## Polar metabolites in mouse pancreatic cancer cells (HY19636) treated with the glutamine antagonists DON or DRP-104

HY19636 is a pancreatic ductal adenocarcinoma line derived from a C57BL/6 mouse tumour driven by Kras G12D with loss of one p53 allele in the pancreas. The cells were exposed in culture to 6-diazo-5-oxo-L-norleucine (DON) or to sirpiglenastat (DRP-104), and untreated cells served as controls. DON is a glutamine mimic that covalently blocks many glutamine-using enzymes, including glutaminase and the amidotransferases of nucleotide, hexosamine and asparagine synthesis. DRP-104 is a prodrug of DON designed to limit its toxicity in the body.

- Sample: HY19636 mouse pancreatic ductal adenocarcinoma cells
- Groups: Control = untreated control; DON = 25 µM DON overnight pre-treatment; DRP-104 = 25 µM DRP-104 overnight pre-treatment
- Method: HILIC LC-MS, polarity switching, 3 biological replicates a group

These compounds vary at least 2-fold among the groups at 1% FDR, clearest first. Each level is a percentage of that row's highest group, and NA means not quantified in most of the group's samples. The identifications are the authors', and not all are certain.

Adenine: Control = 100, DON = 56, DRP-104 = 2; CAR 3:0: Control = 20, DON = 100, DRP-104 = 46; CMP: Control = 100, DON = 20, DRP-104 = 22; Cytidine: Control = 100, DON = 12, DRP-104 = 19; Ureidopropionic acid: Control = 100, DON = 44, DRP-104 = 21; Guanidoacetic acid: Control = 31, DON = 100, DRP-104 = 79; Dihydroxyacetone phosphate: Control = 100, DON = 80, DRP-104 = 28; Pantothenic acid: Control = 31, DON = 55, DRP-104 = 100; UMP: Control = 17, DON = 100, DRP-104 = 70; UDP: Control = 33, DON = 100, DRP-104 = 89; ADP-ribose: Control = 100, DON = 95, DRP-104 = 29; Lactic acid: Control = 100, DON = 71, DRP-104 = 36; Asparagine: Control = 100, DON = 59, DRP-104 = 32; Proline: Control = 42, DON = 100, DRP-104 = 69; Carnitine: Control = 38, DON = 100, DRP-104 = 76; CAR 5:0: Control = 37, DON = 100, DRP-104 = 76; N-Acetylmethionine: Control = 100, DON = 54, DRP-104 = 36; Taurine: Control = 43, DON = 72, DRP-104 = 100; Glycerol 3-phosphate: Control = 100, DON = 65, DRP-104 = 42; CAR 4:0: Control = 38, DON = 74, DRP-104 = 100.
Ribose 1-phosphate: Control = 100, DON = 62, DRP-104 = 43; Glucose 6-phosphate: Control = 100, DON = 77, DRP-104 = 43; N-Acetylserine: Control = 100, DON = 65, DRP-104 = 43; S-Adenosylhomocysteine: Control = 100, DON = 50, DRP-104 = 41; Phosphorylcholine: Control = 45, DON = 59, DRP-104 = 100; Hypotaurine: Control = 48, DON = 98, DRP-104 = 100; Citric acid: Control = 100, DON = 74, DRP-104 = 44; Glutamine: Control = 45, DON = 51, DRP-104 = 100; Ribose 5-phosphate: Control = 100, DON = 60, DRP-104 = 49; Glutathione: Control = 100, DON = 70, DRP-104 = 48; Uracil: Control = 46, DON = 64, DRP-104 = 100.

Cytidine and CMP are much lower in both treated groups, while UMP and UDP are highest there, consistent with a block at CTP synthase, which uses glutamine to convert uridine to cytidine nucleotides. Asparagine and citric acid also fall with treatment, in line with inhibition of asparagine synthetase and reduced glutamine supply to the TCA cycle. DRP-104 is built to be activated in tissues, so how fully it converts to DON in cultured cells may differ from the effect of DON itself.